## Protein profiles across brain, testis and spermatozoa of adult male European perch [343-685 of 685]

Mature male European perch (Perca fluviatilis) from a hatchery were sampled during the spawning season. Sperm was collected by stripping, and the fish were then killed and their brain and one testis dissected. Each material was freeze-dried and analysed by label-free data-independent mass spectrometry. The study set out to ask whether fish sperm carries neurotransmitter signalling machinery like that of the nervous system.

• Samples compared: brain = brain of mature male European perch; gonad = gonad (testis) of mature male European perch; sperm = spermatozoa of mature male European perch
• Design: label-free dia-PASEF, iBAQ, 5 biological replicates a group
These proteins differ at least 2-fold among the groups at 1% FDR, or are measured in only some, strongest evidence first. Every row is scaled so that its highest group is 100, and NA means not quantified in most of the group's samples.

| gene or accession | protein | brain | gonad | sperm |
| --- | --- | --- | --- | --- |
| A0A6A5EWQ7 | hydroxymethylbilane synthase | 46 | 100 | 12 |
| A0A6A5DPS8 | NHP2-like protein 1 | 19 | 100 | 11 |
| A0A6A5EK28 | Ribulose-phosphate 3-epimerase | 37 | 8 | 100 |
| A0A6A5DUC2 | Versican core protein | 100 | 6 | NA |
| A0A6A5F2Q6 | RanBD1 domain-containing protein | 9 | 14 | 100 |
| A0A484D2Z4 | MPN domain-containing protein | 8 | 9 | 100 |
| A0A6A5EX61 | Bleomycin hydrolase | 10 | 29 | 100 |
| A0A6A5EF41 | FAD synthase | NA | 11 | 100 |
| EPR50_G00128540 | Profilin | 8 | NA | 100 |
| A0A6A5FJY5 | 14-3-3 protein epsilon | 79 | 9 | 100 |
| A0A6A5FCE2 | Nuclear transport factor 2 | 6 | 33 | 100 |
| A0A6A5EEG3 | ATP synthase subunit e, mitochondrial | 100 | 7 | 75 |
| A0A6A5DQ91 | Parvalbumin | 100 | 6 | 11 |
| A0A6A5ENZ6 | U2A'/phosphoprotein 32 family A C-terminal domain-containing protein | 44 | 9 | 100 |
| A0A6A5FDB8 | Succinate dehydrogenase [ubiquinone] flavoprotein subunit, mitochondrial | 100 | 8 | 36 |
| A0A6A5EAB5 | T-complex protein 1 subunit epsilon | 17 | 7 | 100 |
| A0A484CXB6 | Elongation factor 1-gamma | 9 | 10 | 100 |
| PFLUV_G00021640 | DUS-like FMN-binding domain-containing protein | NA | 5 | 100 |
| A0A6A5E1Q7 | T-complex protein 1 subunit beta | 9 | 13 | 100 |
| PFLUV_G00149460 | 60 kDa heat shock protein, mitochondrial | 100 | 3 | 25 |
| PFLUV_G00077090 | Serpin domain-containing protein | 65 | 4 | 100 |
| A0A484CAE1 | RRM domain-containing protein | 44 | 100 | 5 |
| PFLUV_G00098630 | Protein phosphatase 1 regulatory subunit | 7 | 100 | 14 |
| EPR50_G00209180 | creatine kinase | 7 | 11 | 100 |
| A0A6A5FRR3 | 3-hydroxyacyl-CoA dehydrogenase | NA | 11 | 100 |
| A0A6A5FHL3 | PWWP domain-containing protein | 100 | 16 | 11 |
| EPR50_G00026910 | F-box domain-containing protein | 5 | NA | 100 |
| PFLUV_G00228740 | creatine kinase | 9 | 12 | 100 |
| A0A6A5E892 | Complexin-2 | 100 | 6 | NA |
| A0A6A5FK14 | RanBP2-type domain-containing protein | 13 | 100 | 11 |
| PFLUV_G00138940 | F-box domain-containing protein | NA | 11 | 100 |
| A0A6A5EK19 | AAA+ ATPase domain-containing protein | 8 | 9 | 100 |
| A0A6A5FKQ1 | Pyruvate dehydrogenase E1 component subunit beta | 100 | 8 | 68 |
| A0A6A5F234 | Hypoxanthine phosphoribosyltransferase | 56 | 7 | 100 |
| A0A6A5E1G3 | Amyloid-beta A4 protein | 100 | 18 | 11 |
| A0A6A5F6A5 | Cilia- and flagella-associated protein 161 | 9 | 8 | 100 |
| PFLUV_G00157170 | EF-hand domain-containing protein | 15 | 100 | 8 |
| PFLUV_G00164690 | Glycosyl hydrolase family 13 catalytic domain-containing protein | 21 | 14 | 100 |
| A0A6A5EB36 | Annexin | 12 | 10 | 100 |
| A0A6A5FRH5 | DM14 domain-containing protein | 71 | 100 | 14 |
| A0A6A5DNV8 | NADH dehydrogenase [ubiquinone] 1 alpha subcomplex subunit 5 | 100 | 11 | 11 |
| A0A6A5EFT3 | Voltage-dependent anion-selective channel protein 3 | 46 | 10 | 100 |
| PFLUV_G00248520 | Uncharacterized protein | 13 | 14 | 100 |
| A0A6A5DNB9 | ATP synthase subunit gamma | 12 | 9 | 100 |
| A0A484D6K1 | Protein Flattop | NA | 9 | 100 |
| A0A6A5FML8 | Thioredoxin domain-containing protein 17 | 100 | 10 | 10 |
| A0A6A5EQ91 | Prefoldin subunit 1 | 100 | 6 | 31 |
| A0A6A5EJB4 | Exonuclease domain-containing protein | 25 | 9 | 100 |
| A0A6A5EG58 | ACTC protein | 11 | 100 | 8 |
| A0A6A5FRZ4 | Cytosol aminopeptidase | 7 | 38 | 100 |
| PFLUV_G00276820 | Pseudouridine 5'-phosphatase | 9 | 9 | 100 |
| A0A484CRI1 | Sodium/potassium-transporting ATPase subunit alpha | 20 | 6 | 100 |
| A0A6A5EGU5 | Fructose-bisphosphate aldolase | 100 | 6 | 39 |
| A0A484D4Q2 | Prostaglandin E synthase 3 | 14 | 9 | 100 |
| A0A6A5E7Q9 | T-complex protein 1 subunit alpha | 10 | 7 | 100 |
| A0A6A5F2T9 | Transcription factor BTF3 | 26 | 100 | 10 |
| PFLUV_G00268160 | Ig-like domain-containing protein | 8 | 16 | 100 |
| PFLUV_G00195300 | peptidyl-tRNA hydrolase | 7 | 17 | 100 |
| A0A6A5E4Q1 | Tubulin beta chain | 21 | 7 | 100 |
| A0A6A5EYC6 | Selenoprotein J | 9 | 76 | 100 |
| A0A6A5FPC9 | VIT domain-containing protein | 15 | 100 | 8 |
| A0A6A5F3U9 | Cell division control protein 42 homolog | 11 | 23 | 100 |
| A0A6A5FGG7 | Sulfotransferase | 7 | 100 | 24 |
| A0A484CHV6 | Amidohydrolase-related domain-containing protein | 75 | 8 | 100 |
| PFLUV_G00133920 | AAA+ ATPase domain-containing protein | 11 | 25 | 100 |
| A0A6A5FN34 | Pyridoxal phosphate homeostasis protein | 45 | 10 | 100 |
| A0A6A5FBT0 | Annexin | 17 | 100 | 11 |
| PFLUV_G00246070 | Globin domain-containing protein | 100 | 47 | 7 |
| A0A6A5FH33 | Rae1 protein homolog | 6 | 26 | 100 |
| A0A484CP70 | Neural cell adhesion molecule 1a | 100 | 6 | NA |
| A0A6A5ESM1 | Copper transport protein ATOX1 | 100 | 11 | NA |
| A0A6A5DWZ1 | Peptidase M16 N-terminal domain-containing protein | 100 | 9 | 72 |
| A0A6A5FHM0 | Cilia- and flagella-associated protein 157 | 7 | 50 | 100 |
| A0A6A5DUB8 | ATP synthase subunit alpha | 14 | 11 | 100 |
| A0A484D885 | Zyxin | 12 | 100 | 5 |
| A0A6A5FGE6 | Tubulin beta chain | 8 | 10 | 100 |
| A0A6A5EQM5 | Uncharacterized protein | 16 | 11 | 100 |
| A0A484CI60 | Gamma-synuclein | 100 | 18 | 6 |
| A0A484D363 | C2H2-type domain-containing protein | 12 | 100 | NA |
| PFLUV_G00064190 | GRIP1-associated protein 1 | 100 | 22 | 21 |
| A0A6A5DM06 | Uncharacterized protein | NA | 100 | 12 |
| PFLUV_G00201300 | Prion protein b | 100 | 6 | NA |
| PFLUV_G00054550 | Citrate synthase | 9 | NA | 100 |
| A0A6A5DW84 | Carbonic anhydrase 4 | NA | 28 | 100 |
| A0A6A5EEG0 | Protein disulfide-isomerase A6 | 16 | 15 | 100 |
| A0A484C3U1 | VWFA domain-containing protein | 55 | 100 | 12 |
| A0A484C164 | Phosphatidylinositol 5-phosphate 4-kinase type-2 alpha | 32 | 8 | 100 |
| A0A6A5FA95 | 3-methyl-2-oxobutanoate dehydrogenase (2-methylpropanoyl-transferring) | 100 | 13 | 97 |
| A0A6A5FCB7 | Cytochrome c oxidase subunit 4 | 100 | 9 | 50 |
| PFLUV_G00007680 | Cilia- and flagella-associated protein 52 | 12 | 31 | 100 |
| A0A484DEC7 | Glutamate receptor | 100 | NA | 7 |
| A0A484DCY9 | DUF4455 domain-containing protein | NA | 18 | 100 |
| A0A6A5EXJ4 | Isocitrate dehydrogenase | 100 | 12 | NA |
| A0A6A5EEF0 | Malate dehydrogenase | 100 | 12 | 60 |
| A0A6A5EMH4 | ATP synthase subunit d, mitochondrial | 100 | 12 | 37 |
| EPR50_G00021690 | Palmitoyltransferase | 100 | 11 | 9 |
| A0A6A5FSG4 | Calmegin | NA | 10 | 100 |
| A0A484CII4 | Microtubule-associated protein | 100 | 10 | NA |
| A0A6A5EBW8 | Glycine cleavage system H protein | 100 | 12 | 98 |
| A0A6A5E3Q3 | Enoyl reductase (ER) domain-containing protein | 13 | 100 | 11 |
| A0A6A5EA89 | Lipocalin/cytosolic fatty-acid binding domain-containing protein | 100 | 10 | 7 |
| A0A484CHF9 | Copper homeostasis protein cutC homolog | 9 | 11 | 100 |
| PFLUV_G00163580 | FHA domain-containing protein | NA | 10 | 100 |
| A0A6A5EN22 | Inosine-5'-monophosphate dehydrogenase | 13 | 13 | 100 |
| A0A6A5EED3 | acetyl-CoA C-acetyltransferase | 100 | 12 | 23 |
| A0A6A5DRY2 | Aspartate aminotransferase | 12 | 16 | 100 |
| A0A484DLX2 | NUDE domain-containing protein | 100 | 36 | 10 |
| A0A6A5EEJ3 | Uncharacterized protein | 100 | 37 | 13 |
| A0A6A5DQR0 | ubiquitinyl hydrolase 1 | 15 | 12 | 100 |
| A0A484CD66 | inositol-3-phosphate synthase | 100 | 20 | 9 |
| APIP | Methylthioribulose-1-phosphate dehydratase | 10 | 24 | 100 |
| A0A6A5FFK8 | Pyruvate kinase | 100 | 11 | 9 |
| A0A484CAQ3 | PDZ and LIM domain protein 1 | 100 | 13 | 8 |
| A0A484CKC3 | Protein FAM92A1 | 15 | 15 | 100 |
| EPR50_G00207280 | Amidohydrolase-related domain-containing protein | 100 | 18 | 15 |
| A0A484CE33 | Myristoylated alanine-rich C-kinase substrate | 100 | 7 | NA |
| A0A484D567 | EF-hand domain-containing protein | 17 | 100 | 13 |
| PFLUV_G00143200 | Pyridoxal kinase | 100 | 14 | NA |
| A0A6A5EET4 | 3-hydroxyisobutyrate dehydrogenase | 50 | 14 | 100 |
| A0A484D2C4 | TRUD domain-containing protein | NA | 100 | 13 |
| PFLUV_G00228370 | Uncharacterized protein | 9 | 17 | 100 |
| A0A6A5FB82 | Translation elongation factor EF1B beta/delta subunit guanine nucleotide exchange domain-containing protein | 13 | 9 | 100 |
| A0A6A5FLI3 | Aspartate aminotransferase | 64 | 16 | 100 |
| EPR50_G00010400 | Protein dpy-30 homolog | NA | 13 | 100 |
| A0A6A5DZF7 | Calponin-homology (CH) domain-containing protein | 14 | 29 | 100 |
| A0A6A5FCV6 | Serine hydroxymethyltransferase | 39 | 9 | 100 |
| A0A6A5EH56 | Tyrosine-protein phosphatase domain-containing protein | NA | 11 | 100 |
| A0A6A5F339 | NTF2-related export protein | NA | 8 | 100 |
| A0A484D5N0 | Ubiquitin-activating enzyme E1 C-terminal domain-containing protein | 14 | 13 | 100 |
| A0A6A5ENP6 | NIF system FeS cluster assembly NifU N-terminal domain-containing protein | 100 | 15 | 18 |
| PFLUV_G00060250 | Coiled-coil domain-containing protein 30 | 10 | 100 | 98 |
| PFLUV_G00229310 | ALMS motif domain-containing protein | 17 | 23 | 100 |
| A0A6A5EWC6 | ADP/ATP translocase | 16 | 29 | 100 |
| A0A6A5FFB6 | CHCH domain-containing protein | 100 | 10 | 27 |
| A0A6A5EP55 | DJ-1/PfpI domain-containing protein | 100 | 12 | 31 |
| A0A484DQC5 | 72 kDa type IV collagenase | NA | 10 | 100 |
| A0A6A5F582 | Ubiquitin carboxyl-terminal hydrolase | 10 | 25 | 100 |
| A0A484D070 | Dynamin-like GTPase OPA1, mitochondrial | 12 | 13 | 100 |
| PFLUV_G00029310 | DNA damage-binding protein 1 | 14 | 28 | 100 |
| EPR50_G00160230 | 2',3'-cyclic-nucleotide 3'-phosphodiesterase | 13 | 100 | 9 |
| PFLUV_G00184730 | WH2 domain-containing protein | 100 | 15 | 21 |
| A0A6A5E3C2 | protein disulfide-isomerase | 19 | 74 | 100 |
| A0A6A5FRQ2 | Caspase-6 | 9 | 96 | 100 |
| PFLUV_G00132650 | Cystatin fetuin-A-type domain-containing protein | 100 | 12 | 31 |
| A0A6A5E2N3 | Cytochrome b5 heme-binding domain-containing protein | 12 | 100 | 62 |
| A0A6A5EHS4 | T-complex protein 1 subunit theta | 26 | 13 | 100 |
| A0A484CWW5 | Septin | 100 | 78 | 12 |
| A0A484C5L7 | TOG domain-containing protein | NA | 13 | 100 |
| A0A6A5F1Y9 | Collagen IV NC1 domain-containing protein | 15 | 100 | 15 |
| PFLUV_G00092310 | NTR domain-containing protein | 14 | 75 | 100 |
| A0A6A5FNJ8 | ASPIC/UnbV domain-containing protein | 100 | 18 | 11 |
| A0A6A5EZT3 | 4-aminobutyrate aminotransferase, mitochondrial | 100 | 11 | 10 |
| A0A6A5EUY3 | Glial fibrillary acidic protein | 100 | 20 | 11 |
| A0A6A5F950 | glycerophosphocholine cholinephosphodiesterase | 15 | 100 | 20 |
| A0A6A5FHI9 | RRM domain-containing protein | 19 | 21 | 100 |
| A0A6A5F4Q9 | 26S proteasome regulatory subunit 6B | 20 | 16 | 100 |
| A0A6A5EHY3 | Coiled-coil domain-containing protein 6 | 100 | 18 | 15 |
| PFLUV_G00150150 | Uncharacterized protein | 25 | 100 | 14 |
| PFLUV_G00198560 | Cilia- and flagella-associated protein 44 | 19 | 10 | 100 |
| A0A6A5EM72 | Phosphoribosyl pyrophosphate synthase-associated protein 2 | NA | 16 | 100 |
| A0A6A5FC66 | Retinal dehydrogenase 2 | 68 | 100 | 12 |
| A0A6A5DWV1 | Prohibitin | 14 | NA | 100 |
| A0A6A5FDE6 | non-specific protein-tyrosine kinase | 13 | 100 | NA |
| A0A6A5EZG8 | Ras-related protein Rab-1A | 20 | 12 | 100 |
| A0A6A5DRE0 | Cilia- and flagella-associated protein 36 | 12 | 76 | 100 |
| PFLUV_G00102600 | HECT domain-containing protein | 10 | 23 | 100 |
| A0A6A5E1A8 | EF-hand domain-containing protein | 10 | 15 | 100 |
| A0A6A5F3N5 | thioredoxin-dependent peroxiredoxin | 100 | 16 | 17 |
| A0A6A5ELH7 | STI1 domain-containing protein | 100 | 72 | 19 |
| A0A6A5E3A7 | t-SNARE coiled-coil homology domain-containing protein | 20 | 19 | 100 |
| A0A484CMT1 | ADF-H domain-containing protein | 17 | 14 | 100 |
| A0A6A5E6V7 | Macrophage migration inhibitory factor | 100 | 36 | 10 |
| A0A6A5EME1 | isoleucine--tRNA ligase | 16 | 38 | 100 |
| A0A6A5DVG3 | Stress-induced-phosphoprotein 1 | 19 | 18 | 100 |
| PFLUV_G00079540 | Aldehyde dehydrogenase, mitochondrial | 12 | 100 | 40 |
| A0A6A5EVM6 | Golgi SNAP receptor complex member 2 | 19 | 25 | 100 |
| A0A6A5F7N7 | Ubiquitin-conjugating enzyme E2 variant 2 | 46 | 11 | 100 |
| A0A484D5M6 | HECT-type E3 ubiquitin transferase | 14 | 22 | 100 |
| PFLUV_G00053220 | 3-hydroxyacyl-CoA dehydrogenase type-2 | 100 | 11 | 39 |
| A0A484DEB6 | NADH dehydrogenase [ubiquinone] iron-sulfur protein 4, mitochondrial | 100 | 16 | 43 |
| A0A6A5FA65 | 2-iminobutanoate/2-iminopropanoate deaminase | 57 | 100 | 15 |
| A0A6A5F1W1 | ATP-dependent 6-phosphofructokinase | 100 | 17 | 25 |
| A0A6A5EKU0 | enoyl-CoA hydratase | 21 | 16 | 100 |
| A0A6A5EAA7 | NADH dehydrogenase [ubiquinone] 1 beta subcomplex subunit 4 | 44 | 14 | 100 |
| A0A6A5ET05 | Peroxiredoxin-5 | 100 | 17 | 43 |
| A0A6A5F0N9 | Proteasome subunit beta | 12 | 94 | 100 |
| A0A6A5FGX1 | Malic enzyme | 15 | 12 | 100 |
| A0A6A5DZ71 | Protein FAM162B | 100 | 21 | 32 |
| A0A6A5F8D3 | DEUBAD domain-containing protein | 20 | 100 | 15 |
| A0A6A5E192 | Tensin-1 | 15 | 100 | 16 |
| PFLUV_G00265460 | MORN repeat-containing protein 2 | 18 | 13 | 100 |
| A0A6A5E3Q5 | Uroporphyrinogen decarboxylase | 21 | 36 | 100 |
| A0A6A5DX22 | Casein kinase substrate phosphoprotein PP28 domain-containing protein | 100 | 100 | 17 |
| A0A6A5FSA1 | Protein disulfide-isomerase | 23 | 19 | 100 |
| A0A484CSF7 | NADH dehydrogenase [ubiquinone] 1 alpha subcomplex subunit 10, mitochondrial | 15 | 18 | 100 |
| A0A6A5FM65 | Vacuolar protein sorting-associated protein 26A | 14 | 25 | 100 |
| A0A6A5FNN6 | NADH dehydrogenase [ubiquinone] iron-sulfur protein 3, mitochondrial | 94 | 13 | 100 |
| A0A6A5FDE4 | Proteasome inhibitor PI31 subunit | 14 | 13 | 100 |
| PFLUV_G00134800 | Phosphotriesterase-related protein | 89 | 100 | 19 |
| PFLUV_G00022060 | Ig-like domain-containing protein | 100 | 24 | 13 |
| A0A6A5DNH6 | Lumican | 22 | 100 | 14 |
| A0A6A5F046 | DEP domain-containing protein | 100 | 32 | 19 |
| A0A6A5FCK6 | ATP synthase subunit alpha | 61 | 13 | 100 |
| A0A484DLC3 | P-type domain-containing protein | 100 | 53 | 14 |
| A0A6A5EVQ5 | Trichohyalin-plectin-homology domain-containing protein | 16 | 29 | 100 |
| A0A484DF37 | Ubiquitin-like domain-containing protein | 17 | 28 | 100 |
| A0A6A5EAD6 | Sorbin and SH3 domain-containing protein 1 | 21 | 100 | 22 |
| A0A6A5FSC5 | Coiled-coil domain-containing protein 40 | 16 | 26 | 100 |
| A0A6A5F2C8 | vesicle-fusing ATPase | 27 | 15 | 100 |
| A0A484D6T1 | Glucose-6-phosphate 1-dehydrogenase | 21 | 19 | 100 |
| A0A484C807 | Serpin domain-containing protein | 26 | 16 | 100 |
| PFLUV_G00128150 | DnaJ homolog subfamily C member 1 | 27 | 100 | 21 |
| A0A6A5EKF4 | VHS domain-containing protein | 100 | NA | 15 |
| A0A6A5EYY3 | Small monomeric GTPase | 16 | 18 | 100 |
| A0A484C9K7 | Uncharacterized protein | 22 | 100 | 17 |
| PFLUV_G00169810 | Ig-like domain-containing protein | NA | 9 | 100 |
| PFLUV_G00124020 | Rhodanese domain-containing protein | 24 | 100 | 21 |
| A0A6A5ELF2 | Costars family protein ABRACL | 16 | 100 | NA |
| A0A6A5DTL9 | Annexin | 69 | 100 | 17 |
| A0A6A5EJ98 | Septin-type G domain-containing protein | 85 | 100 | 15 |
| A0A6A5FAA9 | Protein-glutamine gamma-glutamyltransferase 2 | 72 | 100 | 15 |
| A0A6A5ET11 | Dynein light intermediate chain | 100 | 39 | 21 |
| A0A6A5EV71 | 26S proteasome non-ATPase regulatory subunit 13 | 21 | NA | 100 |
| PFLUV_G00262950 | NADH-cytochrome b5 reductase | NA | 16 | 100 |
| A0A484CSV3 | HpcH/HpaI aldolase/citrate lyase domain-containing protein | 100 | 17 | 37 |
| A0A6A5EL78 | MRH domain-containing protein | 18 | 32 | 100 |
| PFLUV_G00250310 | Microtubule-associated protein | 100 | 27 | 19 |
| A0A484DD89 | Prostaglandin E synthase 2 | 31 | 25 | 100 |
| A0A6A5EAC8 | BAG family molecular chaperone regulator 3 | 18 | 100 | 39 |
| A0A6A5FJ09 | Protein tweety homolog | 100 | 36 | 25 |
| A0A6A5F4T4 | J domain-containing protein | 44 | 19 | 100 |
| A0A6A5DWE2 | EF-hand domain-containing protein | 37 | 100 | 20 |
| A0A6A5FA61 | Uncharacterized protein | NA | 20 | 100 |
| A0A6A5ETE2 | Type-4 ice-structuring protein LS-12 | 20 | 30 | 100 |
| A0A6A5FKA7 | protein deglycase | 100 | 18 | 44 |
| A0A6A5E4Q2 | Kinesin-like protein | 23 | 23 | 100 |
| A0A6A5FJB3 | Uncharacterized protein | NA | 21 | 100 |
| A0A6A5EZC3 | Nucleobindin-1 | 57 | 100 | 25 |
| A0A484CCD8 | DNA mismatch repair protein | 20 | 47 | 100 |
| EPR50_G00176560 | Vitrin | 79 | 100 | 23 |
| EPR50_G00162750 | Uncharacterized protein | 100 | 20 | 31 |
| A0A484CWI0 | Calnexin | 100 | 21 | 80 |
| A0A6A5EEP1 | Alpha-actinin-1 | 39 | 100 | 18 |
| A0A6A5EYN3 | Cytochrome b-c1 complex subunit 6 | 100 | 34 | 22 |
| A0A6A5FHB3 | Acyl-coenzyme A oxidase | 92 | 100 | 21 |
| EPR50_G00175710 | Thioredoxin-dependent peroxide reductase, mitochondrial | 100 | 20 | 33 |
| A0A6A5EL56 | Prefoldin subunit 4 | 46 | 100 | 24 |
| A0A484D459 | Glucose-6-phosphate isomerase | 100 | 57 | 26 |
| PFLUV_G00235970 | Bridge-like lipid transfer protein family member 1 C-terminal domain-containing protein | 26 | 29 | 100 |
| A0A6A5FAD3 | SUEL-type lectin domain-containing protein | NA | 19 | 100 |
| A0A6A5FB99 | Phosphatidylethanolamine-binding protein 1 | 40 | 24 | 100 |
| A0A6A5F0C9 | Alpha-1,4 glucan phosphorylase | 100 | 24 | 29 |
| PFLUV_G00236800 | DUF4592 domain-containing protein | 100 | 30 | 26 |
| A0A6A5F898 | Isocitrate dehydrogenase | 35 | 23 | 100 |
| A0A6A5FJ86 | Interferon-induced GTP-binding protein Mx | 25 | 100 | 90 |
| A0A6A5DV76 | Myosin VIIAb | 100 | 48 | 29 |
| A0A6A5EVS8 | Uncharacterized protein | NA | 25 | 100 |
| A0A6A5E8R8 | Adenosine 5'-monophosphoramidase HINT1 | 36 | 25 | 100 |
| A0A6A5EZH9 | Medium-chain specific acyl-CoA dehydrogenase, mitochondrial | 100 | 27 | 76 |
| A0A6A5F1N0 | UEV domain-containing protein | 37 | 100 | 24 |
| A0A484D8I1 | Cell division control protein 42 homolog | 25 | 100 | 49 |
| A0A6A5EDV0 | Ferrochelatase | 25 | 27 | 100 |
| PFLUV_G00126440 | peptidylprolyl isomerase | 28 | 43 | 100 |
| A0A6A5E9D6 | Pyridoxal kinase | 100 | 32 | NA |
| A0A6A5FC14 | Metallo-beta-lactamase domain-containing protein | 34 | 28 | 100 |
| A0A6A5FHD5 | Large ribosomal subunit protein eL6 | 27 | 32 | 100 |
| PFLUV_G00202540 | Nuclear pore complex protein Nup214 phenylalanine-glycine (FG) domain-containing protein | NA | 33 | 100 |
| A0A6A5FRW2 | Annexin | 29 | 100 | 39 |
| A0A6A5FR41 | Protein FAM222B | 52 | 100 | 28 |
| A0A6A5ETL4 | RING-type E3 ubiquitin transferase | 57 | 100 | 31 |
| A0A6A5DQM9 | Glia maturation factor | 100 | 25 | NA |
| A0A484DR90 | Protein lin-7 homolog | 100 | 31 | NA |
| A0A6A5EI25 | PCI domain-containing protein | 19 | NA | 100 |
| A0A6A5EV59 | Nuclear pore complex protein Nup98-Nup96 | 34 | 32 | 100 |
| A0A6A5FNI4 | General transcription and DNA repair factor IIH helicase/translocase subunit XPB | 65 | 100 | 32 |
| EPR50_G00115000 | Rho-GAP domain-containing protein | 100 | 55 | 36 |
| A0A6A5DWY1 | C2 domain-containing protein | 91 | 100 | 36 |
| A0A484CZI8 | Hyaluronan/mRNA-binding protein domain-containing protein | 38 | 100 | NA |
| A0A484DLX6 | BBSome-interacting protein 1 | NA | 27 | 100 |
| PFLUV_G00091540 | Thyroglobulin | 39 | 100 | 45 |
| A0A6A5EH42 | Leucine-rich repeat-containing protein 71 | NA | 41 | 100 |
| A0A6A5EFR3 | Exocyst complex component 5 | NA | 26 | 100 |
| A0A6A5E0F4 | UBC core domain-containing protein | 45 | NA | 100 |
| A0A6A5ESU1 | Uncharacterized protein | NA | 30 | 100 |
| A0A6A5EGY5 | Protein CDV3 homolog | 32 | 100 | NA |
| A0A6A5FNQ8 | Ras-related protein Rab-11A | 100 | NA | 38 |
| A0A484DHD1 | RIIa domain-containing protein | NA | 100 | 32 |
| A0A6A5E429 | Carbonic anhydrase | 40 | 100 | NA |
| A0A6A5FR70 | Sialate O-acetylesterase domain-containing protein | 40 | 100 | NA |
| A0A6A5DQA9 | Josephin-1 | NA | 100 | 57 |
| A0A6A5F363 | ornithine carbamoyltransferase | NA | 46 | 100 |
| A0A6A5F068 | PITH domain-containing protein | 59 | 100 | NA |
| A0A6A5EEV0 | Small nuclear ribonucleoprotein Sm D3 | 54 | 100 | NA |
| A0A6A5FNP8 | Ragulator complex protein LAMTOR1 | 100 | 56 | NA |
| A0A6A5E6F5 | Propionyl-CoA carboxylase beta chain, mitochondrial | 100 | NA | 54 |
| A0A6A5EAF0 | glutathione transferase | NA | 100 | 63 |
| A0A484C5E3 | Nucleosome assembly protein 1-like 1 | 74 | NA | 100 |
| PFLUV_G00166520 | SAP domain-containing protein | 100 | 75 | NA |
| A0A6A5FKD9 | Small nuclear ribonucleoprotein E | 100 | 89 | NA |
| A0A6A5EXP8 | Adenylosuccinate lyase | 99 | NA | 100 |
| A0A6A5EXE8 | Folate receptor-like domain-containing protein | 100 | NA | NA |
| PFLUV_G00235840 | Uncharacterized protein | NA | NA | 100 |
| A0A484DEK1 | K Homology domain-containing protein | 100 | NA | NA |
| A0A6A5EJ00 | Ig-like domain-containing protein | NA | NA | 100 |
| A0A6A5E9K3 | MORN repeat-containing protein 5 | NA | NA | 100 |
| A0A6A5FL58 | Transmembrane protein 230 | NA | NA | 100 |
| A0A6A5DVJ4 | Uncharacterized protein | 100 | NA | NA |
| A0A6A5FRI4 | GP-PDE domain-containing protein | NA | NA | 100 |
| A0A6A5EJQ3 | Sodium/potassium-transporting ATPase subunit beta | 100 | NA | NA |
| A0A6A5F1M2 | SH3 domain-binding protein 5 | NA | 100 | NA |
| A0A6A5E8X8 | Occludin | NA | 100 | NA |
| A0A6A5EGC6 | Galactose-1-phosphate uridylyltransferase | NA | NA | 100 |
| A0A6A5FML5 | Protein arginine N-methyltransferase 3 | NA | NA | 100 |
| A0A6A5EEE3 | Secretagogin | NA | 100 | NA |
| A0A6A5ED98 | TOG domain-containing protein | NA | NA | 100 |
| A0A6A5F8D4 | c-Myc-binding protein | NA | NA | 100 |
| A0A6A5EEB0 | Tetraspanin | 100 | NA | NA |
| A0A484CIZ6 | ENTH domain-containing protein | 100 | NA | NA |
| A0A6A5E031 | 14-3-3 domain-containing protein | NA | NA | 100 |
| A0A6A5E4S5 | Retinol dehydrogenase 12, like | NA | NA | 100 |
| A0A484DJ91 | EH domain-containing protein 2 | NA | 100 | NA |
| A0A6A5ESE8 | Neuron-specific calcium-binding protein hippocalcin | 100 | NA | NA |
| A0A6A5EK86 | Uncharacterized protein | NA | NA | 100 |
| A0A6A5F7S1 | SGTA homodimerisation domain-containing protein | NA | NA | 100 |
| A0A6A5EP58 | N-acetyltransferase domain-containing protein | 100 | NA | NA |
| A0A484C5V9 | Thymopoietin a | NA | 100 | NA |
| PFLUV_G00138920 | Sodium/potassium-transporting ATPase subunit beta | 100 | NA | NA |
| A0A6A5ETP3 | MPN domain-containing protein | NA | NA | 100 |
| A0A6A5E9E6 | Uncharacterized protein | NA | 100 | NA |
| PFLUV_G00273880 | Microtubule-associated protein | 100 | NA | NA |
| A0A6A5EDB8 | N-terminal EF-hand calcium-binding protein 2 | 100 | NA | NA |
| PFLUV_G00006730 | AFP-like domain-containing protein | NA | NA | 100 |
| A0A6A5DT77 | Serpin domain-containing protein | 100 | NA | NA |
| PFLUV_G00260850 | H15 domain-containing protein | NA | NA | 100 |
| A0A6A5E311 | Aldo-keto reductase family 1 member B1 | NA | NA | 100 |
| EPR50_G00056560 | Dihydropyrimidinase-related protein 2 | 100 | NA | NA |
| A0A6A5EGN3 | Guanine nucleotide-binding protein subunit gamma | 100 | NA | NA |
| A0A6A5E1Z9 | Phospholipid scramblase | 100 | NA | NA |
| PFLUV_G00260320 | V-type proton ATPase subunit F | 100 | NA | NA |
| A0A6A5F0I2 | Tubulin polymerization-promoting protein | 100 | NA | NA |
| A0A484CEX3 | Calcium-transporting ATPase | NA | NA | 100 |
| EPR50_G00136340 | Ependymin | 100 | NA | NA |
| PFLUV_G00036390 | Microtubule-associated protein 1A | 100 | NA | NA |